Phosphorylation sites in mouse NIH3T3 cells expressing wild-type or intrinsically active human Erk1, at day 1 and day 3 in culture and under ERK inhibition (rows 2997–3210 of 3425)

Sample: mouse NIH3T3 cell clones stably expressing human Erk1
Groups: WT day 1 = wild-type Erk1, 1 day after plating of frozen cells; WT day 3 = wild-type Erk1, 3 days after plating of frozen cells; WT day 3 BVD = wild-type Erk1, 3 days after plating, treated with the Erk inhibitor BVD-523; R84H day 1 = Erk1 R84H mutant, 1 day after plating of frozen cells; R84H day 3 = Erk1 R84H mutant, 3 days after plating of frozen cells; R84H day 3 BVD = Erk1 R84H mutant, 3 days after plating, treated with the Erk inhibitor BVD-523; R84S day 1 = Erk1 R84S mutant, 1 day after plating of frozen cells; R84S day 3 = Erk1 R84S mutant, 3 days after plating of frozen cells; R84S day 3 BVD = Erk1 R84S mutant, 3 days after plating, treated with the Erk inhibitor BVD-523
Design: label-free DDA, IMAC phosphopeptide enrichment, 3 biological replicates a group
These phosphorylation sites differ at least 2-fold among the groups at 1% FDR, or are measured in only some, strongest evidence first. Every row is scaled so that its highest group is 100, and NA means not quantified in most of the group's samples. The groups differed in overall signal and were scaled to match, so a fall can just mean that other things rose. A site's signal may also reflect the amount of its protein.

Gene	Residue	Accession	Protein name	WT day 1	WT day 3	WT day 3 BVD	R84H day 1	R84H day 3	R84H day 3 BVD	R84S day 1	R84S day 3	R84S day 3 BVD
Rab7a	S72	P51150	Ras-related protein Rab-7a	44	81	62	48	82	75	57	100	76
Nfix	S268	P70257	Nuclear factor 1 X-type	100	71	100	49	60	70	49	50	58
Ankrd27	S634	Q3UMR0	Ankyrin repeat domain-containing protein 27	97	50	54	88	50	45	100	45	48
Mki67	S2425	E9PVX6	Proliferation marker protein Ki-67	100	44	44	73	64	78	69	75	79
Brd9	S56	Q3UQU0	Bromodomain-containing protein 9	44	NA	93	NA	100	100	61	70	90
Lsm14a	S216	Q8K2F8	Protein LSM14 homolog A	61	100	84	62	67	48	52	67	54
Usp48	S191	Q3V0C5	Ubiquitin carboxyl-terminal hydrolase 48	35	NA	NA	NA	100	NA	32	59	NA
Rrbp1	S1472	Q99PL5	Ribosome-binding protein 1	83	100	NA	59	60	49	72	NA	51
Srsf2	S189	Q62093	Serine/arginine-rich splicing factor 2	51	50	100	61	71	99	57	46	77
Wnk1	S2006	P83741	Serine/threonine-protein kinase WNK1	93	NA	NA	39	NA	NA	100	NA	40
Eif4g1	T212	Q6NZJ6	Eukaryotic translation initiation factor 4 gamma 1	100	NA	NA	77	99	33	100	81	21
Capza2	S9	P47754	F-actin-capping protein subunit alpha-2	49	54	96	67	77	100	66	56	85
Rasa3	S809	Q60790	Ras GTPase-activating protein 3	46	56	45	61	100	77	57	64	65
Tcof1	S151	O08784	Treacle protein	NA	40	50	NA	36	NA	100	NA	61
Gtse1	T656	Q8R080	G2 and S phase-expressed protein 1	97	NA	NA	93	NA	NA	100	47	NA
Prune2	T2576	Q52KR3	Protein prune homolog 2	80	74	100	64	53	NA	52	48	46
Anp32b	S158 and/or S171	Q9EST5	Acidic leucine-rich nuclear phosphoprotein 32 family member B	NA	NA	NA	NA	29	100	NA	NA	50
Sh2b1	S219	Q91ZM2	SH2B adapter protein 1	86	NA	47	93	45	66	100	50	58
Smarca5	S115	Q91ZW3	SWI/SNF-related matrix-associated actin-dependent regulator of chromatin subfamily A member 5	95	58	45	97	69	72	100	75	62
Nck1	Y105	Q99M51	SH2/SH3 adapter protein Nck1	49	91	100	56	82	87	69	62	87
Acin1	S657	Q9JIX8	Apoptotic chromatin condensation inducer in the nucleus	52	77	82	54	86	100	46	67	78
Nedd4	T287	P46935	E3 ubiquitin-protein ligase NEDD4	71	62	91	50	69	100	47	70	65
Ppp1r2	T74	Q9DCL8	Protein phosphatase inhibitor 2	NA	NA	NA	NA	37	NA	NA	100	NA
Irx5	S236	Q9JKQ4	Iroquois-class homeodomain protein IRX-5	49	63	100	80	62	96	52	59	70
Nav1	S762	Q8CH77	Neuron navigator 1	97	47	63	100	76	85	85	63	69
Scrn1	S360	Q9CZC8	Secernin-1	92	95	100	61	87	99	46	55	84
Ctif	S18	Q6PEE2	CBP80/20-dependent translation initiation factor	NA	NA	81	78	75	100	44	45	71
Spen	S2061	Q62504	Msx2-interacting protein	49	63	61	NA	78	93	54	100	83
Smarca4	S610	Q3TKT4	SWI/SNF-related matrix-associated actin-dependent regulator of chromatin subfamily A member 4	NA	100	69	NA	28	31	NA	36	22
Ablim1	S411	Q8K4G5	Actin-binding LIM protein 1	96	100	28	NA	NA	NA	NA	NA	NA
Ybx3	S2	Q9JKB3	Y-box-binding protein 3	89	51	100	82	51	66	84	50	86
Arhgef7	S497	Q9ES28	Rho guanine nucleotide exchange factor 7	68	54	83	78	80	100	58	47	85
Bcl9l	S747	Q67FY2	B-cell CLL/lymphoma 9-like protein	78	91	100	47	53	75	52	60	60
Eif5b	S1164	Q05D44	Eukaryotic translation initiation factor 5B	49	47	59	NA	61	71	77	NA	100
Znf280c	S532	Q6P3Y5	Zinc finger protein 280C	65	87	85	46	97	NA	31	NA	100
Mettl16	T459	Q9CQG2	RNA N(6)-adenosine-methyltransferase METTL16	54	70	100	47	74	70	46	61	80
Numa1	S167	E9Q7G0	Nuclear mitotic apparatus protein 1	94	62	45	83	86	61	100	84	85
Cluh	Y517 and/or T524 and/or S525	Q5SW19	Clustered mitochondria protein homolog	99	100	47	82	27	NA	NA	60	NA
Atad1	S322	Q9D5T0	Outer mitochondrial transmembrane helix translocase	96	NA	52	100	39	49	67	51	NA
Rbm39	S97	Q8VH51	RNA-binding protein 39	72	92	46	100	NA	NA	77	83	65
Ncl	S616	P09405	Nucleolin	61	73	95	49	100	98	71	93	96
Zfhx3	S2810	Q61329	Zinc finger homeobox protein 3	76	60	52	96	100	68	90	98	50
Klhl26	S13	Q8BGY4	Kelch-like protein 26	83	57	100	57	57	74	50	47	61
Dgcr8	S373	Q9EQM6	Microprocessor complex subunit DGCR8	22	18	NA	65	22	20	20	100	23
Pkn2	S110	Q8BWW9	Serine/threonine-protein kinase N2	72	46	64	76	100	67	73	60	68
Aebp2	S383	Q9Z248	Zinc finger protein AEBP2	96	NA	NA	61	NA	NA	100	58	NA
Rab31	S36	Q921E2	Ras-related protein Rab-31	94	46	69	96	100	93	92	76	66
Raly	T274	Q64012	RNA-binding protein Raly	46	61	64	49	100	86	62	74	82
Grb14	S417	Q9JLM9	Growth factor receptor-bound protein 14	100	54	NA	78	NA	NA	86	35	NA
Bod1l	S1071	E9Q6J5	Biorientation of chromosomes in cell division protein 1-like 1	75	100	NA	95	NA	NA	65	48	NA
Jmjd1c	S135	Q69ZK6	Probable JmjC domain-containing histone demethylation protein 2C	54	84	80	47	100	80	49	81	62
Hirip3	S163	Q8BLH7	HIRA-interacting protein 3	58	59	98	46	75	100	62	63	71
Asap2	S704	Q7SIG6	Arf-GAP with SH3 domain, ANK repeat and PH domain-containing protein 2	58	51	100	48	69	85	57	52	81
Zfhx3	S2804	Q61329	Zinc finger homeobox protein 3	50	68	47	91	100	84	81	87	80
Cdkn1b	S178	P46414	Cyclin-dependent kinase inhibitor 1B	59	60	87	47	66	84	58	73	100
Fabp5	S3	Q05816	Fatty acid-binding protein 5	82	72	100	65	59	NA	90	47	77
Paf1	S460	Q8K2T8	RNA polymerase II-associated factor 1 homolog	NA	NA	NA	NA	65	49	NA	34	100
Reps1	S482	O54916	RalBP1-associated Eps domain-containing protein 1	NA	NA	NA	NA	44	NA	100	NA	38
Pak1	T225	O88643	Serine/threonine-protein kinase PAK 1	81	NA	NA	NA	NA	100	NA	41	NA
Ttf1	S439	Q62187	Transcription termination factor 1	58	100	80	63	88	97	49	85	84
Srrm1	S832	Q52KI8	Serine/arginine repetitive matrix protein 1	57	57	88	47	100	96	51	54	97
Ahdc1	S593	Q6PAL7	Transcription factor Gibbin	61	87	100	64	90	94	48	99	97
Prkcd	S662	P28867	Protein kinase C delta type	NA	46	NA	NA	27	100	20	43	NA
Bclaf1	S263	Q8K019	Bcl-2-associated transcription factor 1	NA	31	100	NA	NA	NA	NA	42	34
Kdm4a	S616	Q8BW72	Lysine-specific demethylase 4A	33	74	100	NA	NA	NA	32	NA	74
Arhgap29	S176	Q8CGF1	Rho GTPase-activating protein 29	NA	91	49	NA	NA	NA	100	69	NA
Tut1	S688	Q8R3F9	Speckle targeted PIP5K1A-regulated poly(A) polymerase	82	79	NA	100	NA	39	92	56	59
Ap3d1	S784	O54774	AP-3 complex subunit delta-1	49	64	82	56	89	100	51	71	81
Arhgap32	S856	Q811P8	Rho GTPase-activating protein 32	NA	56	82	42	60	100	NA	59	92
Prrc2a	S761	Q7TSC1	Protein PRRC2A	94	100	63	69	51	49	73	72	48
Rpl19	S13	P84099	Large ribosomal subunit protein eL19	100	63	47	94	58	70	87	84	67
Peak1	S390	Q69Z38	Inactive tyrosine-protein kinase PEAK1	86	47	48	84	65	65	100	93	85
Pum2	S136	Q80U58	Pumilio homolog 2	51	60	68	60	78	100	48	66	68
Phldb1	T518	Q6PDH0	Pleckstrin homology-like domain family B member 1	92	68	NA	28	27	NA	100	49	15
Gtf2f1	S221	Q3THK3	General transcription factor IIF subunit 1	NA	NA	NA	NA	100	52	NA	NA	68
Paxbp1	S264	P58501	PAX3- and PAX7-binding protein 1	55	71	94	50	100	87	56	54	81
Lin52	S53	Q8CD94	Protein lin-52 homolog	53	63	NA	73	76	84	48	68	100
Als2	S1458	Q920R0	Alsin	NA	NA	100	29	92	50	NA	NA	73
Pak1ip1	S361	Q9DCE5	p21-activated protein kinase-interacting protein 1	52	49	100	74	54	59	62	67	NA
Spag9	S730	Q58A65	C-Jun-amino-terminal kinase-interacting protein 4	100	74	65	66	89	96	70	49	56
Bud13	T196	Q8R149	BUD13 homolog	93	94	71	100	50	59	95	99	61
Ubr4	S2889	A2AN08	E3 ubiquitin-protein ligase UBR4	39	NA	45	40	NA	100	26	32	48
Lpin3	S220	Q99PI4	Phosphatidate phosphatase LPIN3	22	NA	100	NA	35	NA	NA	NA	NA
Taf2	S1090	Q8C176	Transcription initiation factor TFIID subunit 2	42	48	NA	NA	98	100	84	NA	NA
Hnrnpul2	S186	Q00PI9	Heterogeneous nuclear ribonucleoprotein U-like protein 2	52	56	NA	21	100	59	50	NA	44
Gtf2f1	S307	Q3THK3	General transcription factor IIF subunit 1	NA	NA	NA	NA	87	NA	NA	48	100
Eif4b	S93	Q8BGD9	Eukaryotic translation initiation factor 4B	NA	49	NA	NA	20	60	29	NA	100
Ctdp1	S530	Q7TSG2	RNA polymerase II subunit A C-terminal domain phosphatase	50	49	71	75	76	87	62	57	100
Larp1	S81	Q6ZQ58	La-related protein 1	55	73	88	58	91	100	49	76	83
Clmp	S367	Q8R373	CXADR-like membrane protein	83	NA	NA	100	49	NA	87	NA	NA
Dennd5a	S1085	Q6PAL8	DENN domain-containing protein 5A	84	95	80	100	NA	49	NA	69	NA
Lrrfip1	S614	Q3UZ39	Leucine-rich repeat flightless-interacting protein 1	49	49	55	98	100	79	52	68	65
Ercc6l	S1021	Q8BHK9	DNA excision repair protein ERCC-6-like	51	67	79	50	82	79	57	75	100
Slc45a4	S44	Q0P5V9	Solute carrier family 45 member 4	46	53	51	NA	100	95	NA	85	NA
Abl2	S819	Q4JIM5	Tyrosine-protein kinase ABL2	25	NA	NA	NA	NA	NA	43	100	NA
Map3k4	S1241	O08648	Mitogen-activated protein kinase kinase kinase 4	NA	92	100	51	88	92	49	72	90
Tjap1	T417	Q9DCD5	Tight junction-associated protein 1	96	57	49	86	69	61	100	69	55
Bcl7c	S122	O08664	B-cell CLL/lymphoma 7 protein family member C	NA	35	NA	44	33	33	NA	100	29
Ptpru	T792	B1AUH1	Receptor-type tyrosine-protein phosphatase U	53	NA	NA	40	NA	NA	NA	100	NA
Spag9	S815	Q58A65	C-Jun-amino-terminal kinase-interacting protein 4	62	64	93	62	89	100	48	63	91
Ehd1	S284	Q9WVK4	EH domain-containing protein 1	67	49	79	85	84	96	70	75	100
Map1a	T504	Q9QYR6	Microtubule-associated protein 1A	92	100	57	63	56	NA	78	NA	38
Ctr9	S943	Q62018	RNA polymerase-associated protein CTR9 homolog	57	70	78	49	100	88	57	57	74
Nsfl1c	S114	Q9CZ44	NSFL1 cofactor p47	50	61	100	48	86	72	49	63	70
Arhgef7	S673	Q9ES28	Rho guanine nucleotide exchange factor 7	63	100	98	58	88	78	52	70	NA
Slc45a4	S408	Q0P5V9	Solute carrier family 45 member 4	NA	51	73	59	93	100	50	78	95
Rtn4	S489	Q99P72	Reticulon-4	100	35	NA	36	46	43	37	53	52
Setd1a	S578	E9PYH6	Histone-lysine N-methyltransferase SETD1A	NA	NA	100	47	90	70	NA	67	NA
Map1b	S1153	P14873	Microtubule-associated protein 1B	NA	NA	81	NA	55	58	NA	39	100
Hsp90ab1	S452	P11499	Heat shock protein HSP 90-beta	54	54	50	67	100	60	70	83	90
Irs2	S303	P81122	Insulin receptor substrate 2	100	96	NA	64	NA	NA	69	54	NA
Ipo5	S827	Q8BKC5	Importin-5	55	66	73	NA	71	100	42	74	89
Epb41l3	S804	Q9WV92	Band 4.1-like protein 3	97	61	50	69	61	57	100	90	63
Sirt1	S14	Q923E4	NAD-dependent protein deacetylase sirtuin-1	NA	NA	NA	NA	49	100	NA	NA	NA
Wasl	S480 and/or S481	Q91YD9	Actin nucleation-promoting factor WASL	NA	61	NA	NA	72	53	89	29	100
Mrpl11	T86 and/or S88	Q9CQF0	Large ribosomal subunit protein uL11m	NA	NA	NA	NA	100	NA	NA	29	NA
Pxn	Y118	Q8VI36	Paxillin	100	NA	NA	63	NA	NA	70	NA	NA
Dek	S311 and/or S312	Q7TNV0	Protein DEK	NA	NA	NA	NA	100	45	NA	NA	69
Jak2	S523	Q62120	Tyrosine-protein kinase JAK2	100	68	91	NA	47	63	49	42	43
Cdc42ep2	S145	Q8JZX9	Cdc42 effector protein 2	42	100	NA	29	NA	NA	51	38	NA
Cpeb4	S99	Q7TN98	Cytoplasmic polyadenylation element-binding protein 4	NA	54	100	58	NA	99	44	39	63
Pabpn1	S91	Q8CCS6	Polyadenylate-binding protein 2	NA	NA	NA	39	100	44	NA	41	40
Arhgap21	S851	Q6DFV3	Rho GTPase-activating protein 21	65	100	NA	47	NA	44	60	74	46
Pacsin3	S358	Q99JB8	Protein kinase C and casein kinase II substrate protein 3	60	NA	83	42	21	77	NA	87	100
Arfgef2	S624	A2A5R2	Brefeldin A-inhibited guanine nucleotide-exchange protein 2	NA	100	NA	NA	81	45	NA	93	56
Cobll1	S770	Q3UMF0	Cordon-bleu protein-like 1	91	57	55	NA	57	38	100	66	54
Rasa3	S833	Q60790	Ras GTPase-activating protein 3	37	46	71	NA	NA	100	NA	57	83
Bcl7c	S114	O08664	B-cell CLL/lymphoma 7 protein family member C	NA	36	NA	100	72	64	39	27	25
Gnl1	S324	P36916	Guanine nucleotide-binding protein-like 1	34	79	NA	NA	100	NA	NA	NA	92
Chtf18	S70	Q8BIW9	Chromosome transmission fidelity protein 18 homolog	NA	70	NA	NA	NA	NA	NA	100	27
Gps1	S448	Q99LD4	COP9 signalosome complex subunit 1	NA	35	71	36	NA	92	53	65	100
Lzts2	S102	Q91YU6	Leucine zipper putative tumor suppressor 2	NA	63	NA	20	95	27	NA	33	100
Nifk	S304	Q91VE6	MKI67 FHA domain-interacting nucleolar phosphoprotein	57	NA	NA	99	NA	NA	100	44	41
Ahctf1	T1824	Q8CJF7	Protein ELYS	100	NA	50	NA	50	40	85	53	44
Polr1f	S306	Q78WZ7	DNA-directed RNA polymerase I subunit RPA43	NA	70	NA	100	45	47	89	NA	77
Spag9	T292	Q58A65	C-Jun-amino-terminal kinase-interacting protein 4	100	NA	NA	NA	53	NA	NA	NA	40
Fbxw8	S84	Q8BIA4	F-box/WD repeat-containing protein 8	73	NA	NA	NA	80	76	40	NA	100
Kdm5c	S897	P41230	Lysine-specific demethylase 5C	NA	NA	100	22	40	79	NA	21	64
Arhgap35	S1106	Q91YM2	Rho GTPase-activating protein 35	46	NA	NA	NA	100	NA	NA	NA	NA
Wbp11	S353	Q923D5	WW domain-binding protein 11	30	75	NA	NA	80	78	57	56	100
Cdc42ep2	S141	Q8JZX9	Cdc42 effector protein 2	88	60	NA	44	NA	NA	100	54	NA
Cdk12	S331	Q14AX6	Cyclin-dependent kinase 12	NA	100	65	36	27	39	55	24	38
Rad9a	S366	Q9Z0F6	Cell cycle checkpoint control protein RAD9A	NA	NA	NA	NA	25	100	NA	94	NA
Supt6h	S78	Q62383	Transcription elongation factor SPT6	NA	NA	NA	NA	51	37	NA	NA	100
Adat1	S191	Q9JHI2	tRNA-specific adenosine deaminase 1	100	NA	NA	93	NA	49	87	72	58
Ap2b1	S4	Q9DBG3	AP-2 complex subunit beta	94	70	NA	100	NA	NA	87	69	NA
Tax1bp1	S124	Q3UKC1	Tax1-binding protein 1 homolog	NA	NA	34	38	NA	42	NA	21	100
Meaf6	T120	Q2VPQ9	Chromatin modification-related protein MEAF6	36	NA	NA	73	52	100	64	87	100
Rpap3	S122	Q9D706	RNA polymerase II-associated protein 3	NA	46	52	NA	100	97	63	NA	64
Nusap1	S152	Q9ERH4	Nucleolar and spindle-associated protein 1	100	NA	NA	76	42	NA	88	86	NA
Erf	T529	P70459	ETS domain-containing transcription factor ERF	80	65	NA	80	NA	NA	100	71	NA
Trappc12	T130	Q8K2L8	Trafficking protein particle complex subunit 12	28	66	56	NA	82	62	NA	71	100
Itgb4	S77	A2A863	Integrin beta-4	39	NA	100	47	NA	76	NA	NA	NA
Mcm3	S708	P25206	DNA replication licensing factor MCM3	51	74	NA	50	46	57	38	100	75
Hspa4l	S74	P48722	Heat shock 70 kDa protein 4L	NA	NA	NA	59	100	96	66	86	76
Golm2	S92	Q6P2L7	Protein GOLM2	NA	NA	NA	38	61	NA	100	NA	NA
Pik3r4	S905	Q8VD65	Phosphoinositide 3-kinase regulatory subunit 4	70	81	100	69	50	NA	57	NA	NA
Cdk12	S273 and/or S275	Q14AX6	Cyclin-dependent kinase 12	63	100	92	76	NA	NA	93	NA	NA
Dek	S306	Q7TNV0	Protein DEK	NA	NA	NA	NA	83	100	NA	NA	41
Clk1	S139	P22518	Dual specificity protein kinase CLK1	49	36	67	100	87	NA	97	59	NA
Mtmr3	S633	Q8K296	Phosphatidylinositol-3,5-bisphosphate 3-phosphatase MTMR3	NA	100	NA	NA	100	NA	45	73	NA
Sash1	S94	P59808	SAM and SH3 domain-containing protein 1	NA	68	NA	39	94	100	61	69	45
Dact3	S409	Q0PHV7	Dapper homolog 3	65	100	43	94	NA	NA	80	90	39
Tut4	S176	B2RX14	Terminal uridylyltransferase 4	NA	100	35	NA	51	NA	80	85	57
Fkbp15	T1093	Q6P9Q6	FK506-binding protein 15	72	73	100	45	73	57	70	NA	78
Ccar1	T858	Q8CH18	Cell division cycle and apoptosis regulator protein 1	52	67	NA	NA	100	88	NA	73	50
Srsf2	S187	Q62093	Serine/arginine-rich splicing factor 2	NA	NA	81	NA	NA	100	NA	NA	73
Srrm2	S884	Q8BTI8	Serine/arginine repetitive matrix protein 2	34	40	NA	27	100	69	NA	NA	NA
Spen	S766	Q62504	Msx2-interacting protein	78	71	40	NA	78	NA	100	NA	NA
Slc2a1	S473	P17809	Solute carrier family 2, facilitated glucose transporter member 1	39	45	35	25	NA	67	51	100	69
Snx2	T104	Q9CWK8	Sorting nexin-2	NA	48	95	65	24	100	NA	31	51
Sipa1l2	S163	Q80TE4	Signal-induced proliferation-associated 1-like protein 2	61	57	NA	96	100	68	76	61	37
Kdm4a	S523	Q8BW72	Lysine-specific demethylase 4A	NA	NA	100	NA	52	69	NA	NA	79
Snx16	S29	Q8C080	Sorting nexin-16	76	100	98	58	43	NA	50	77	NA
Fam83d	S366	Q9D7I8	Protein FAM83D	NA	35	NA	NA	NA	55	100	37	29
Mpp1	S110	P70290	55 kDa erythrocyte membrane protein	NA	51	NA	NA	NA	NA	NA	100	NA
Lmna	S629	P48678	Prelamin-A/C	100	84	NA	NA	NA	72	87	83	NA
Wbp11	S361	Q923D5	WW domain-binding protein 11	39	78	NA	NA	61	80	56	70	100
Rpap3	S120	Q9D706	RNA polymerase II-associated protein 3	NA	56	39	NA	76	100	63	NA	59
Ranbp2	S1845	Q9ERU9	E3 SUMO-protein ligase RanBP2	NA	100	62	46	70	NA	32	57	62
Eef2k	S391	O08796	Eukaryotic elongation factor 2 kinase	NA	NA	NA	NA	57	100	NA	NA	88
Macf1	S7296	Q9QXZ0	Microtubule-actin cross-linking factor 1, isoforms 1/2/3/4	NA	95	94	NA	NA	NA	71	100	NA
Trim24	S1029	Q64127	Transcription intermediary factor 1-alpha	NA	51	26	NA	83	76	59	77	100
Gemin5	S1410	Q8BX17	Gem-associated protein 5	65	87	81	NA	NA	87	47	67	100
Msh6	S256	P54276	DNA mismatch repair protein Msh6	NA	NA	41	NA	NA	100	NA	45	89
Fip1l1	S84	Q9D824	Pre-mRNA 3'-end-processing factor FIP1	NA	NA	NA	NA	49	100	NA	NA	43
Prkar1a	S77	Q9DBC7	cAMP-dependent protein kinase type I-alpha regulatory subunit	47	63	60	NA	91	100	NA	51	68
Son	S1807	Q9QX47	Protein SON	NA	39	NA	31	100	63	36	65	65
Hsph1	S555	Q61699	Heat shock protein 105 kDa	38	NA	NA	55	NA	100	32	NA	36
Inf2	S1174	Q0GNC1	Inverted formin-2	NA	69	31	96	57	100	60	66	30
Mrtfa	T488	Q8K4J6	Myocardin-related transcription factor A	NA	NA	100	NA	45	40	NA	NA	NA
Inf2	S1172	Q0GNC1	Inverted formin-2	NA	57	NA	100	NA	55	86	56	38
Arhgef12	S1327	Q8R4H2	Rho guanine nucleotide exchange factor 12	81	100	56	77	62	NA	100	77	NA
Helb	S945	Q6NVF4	DNA helicase B	NA	NA	NA	91	40	45	100	62	NA
Ttc39b	S29	Q8BYY4	Tetratricopeptide repeat protein 39B	NA	57	58	NA	98	49	100	56	70
Nom1	S315	Q3UFM5	Nucleolar MIF4G domain-containing protein 1	43	51	38	NA	91	NA	NA	41	100
Mier1	S483	Q5UAK0	Mesoderm induction early response protein 1	47	NA	NA	100	NA	28	42	NA	31
Washc2	S1333	Q6PGL7	WASH complex subunit 2	NA	NA	NA	NA	65	100	NA	NA	95
Dnttip2	S42	Q8R2M2	Deoxynucleotidyltransferase terminal-interacting protein 2	52	100	NA	NA	60	40	58	NA	NA
Ccar2	S612	Q8VDP4	Cell cycle and apoptosis regulator protein 2	54	64	94	66	100	NA	50	NA	NA
Spp1	S61 and/or S62	P10923	Osteopontin	NA	NA	NA	83	85	100	53	54	50
Septin9	S60	Q80UG5	Septin-9	100	45	NA	66	NA	NA	100	NA	NA
Dock7	S910	Q8R1A4	Dedicator of cytokinesis protein 7	85	NA	68	47	46	42	100	NA	50
Ncoa2	S699	Q61026	Nuclear receptor coactivator 2	NA	100	95	NA	63	73	NA	56	52
H3c2	S29	P84228	Histone H3.2	54	NA	NA	69	NA	NA	100	NA	NA
Eif4g3	S1151	Q80XI3	Eukaryotic translation initiation factor 4 gamma 3	NA	46	48	50	100	91	44	57	52
Rps9	S153	Q6ZWN5	Small ribosomal subunit protein uS4	76	61	95	NA	86	100	64	51	75
Fip1l1	S88	Q9D824	Pre-mRNA 3'-end-processing factor FIP1	NA	NA	NA	NA	100	48	NA	NA	46
Bcar3	S365	Q9QZK2	Breast cancer anti-estrogen resistance protein 3 homolog	NA	NA	NA	NA	55	75	NA	100	82
Rbbp8	S326	Q80YR6	DNA endonuclease RBBP8	88	NA	53	100	NA	NA	98	NA	61
Ctps2	S571	P70303	CTP synthase 2	NA	NA	NA	NA	94	43	45	38	100
Mcm2	T39	P97310	DNA replication licensing factor MCM2	70	NA	NA	59	100	41	NA	50	56
Gapvd1	S1085	Q6PAR5	GTPase-activating protein and VPS9 domain-containing protein 1	61	52	NA	100	NA	69	80	38	NA
Ranbp2	T1842	Q9ERU9	E3 SUMO-protein ligase RanBP2	NA	74	93	40	100	40	NA	50	69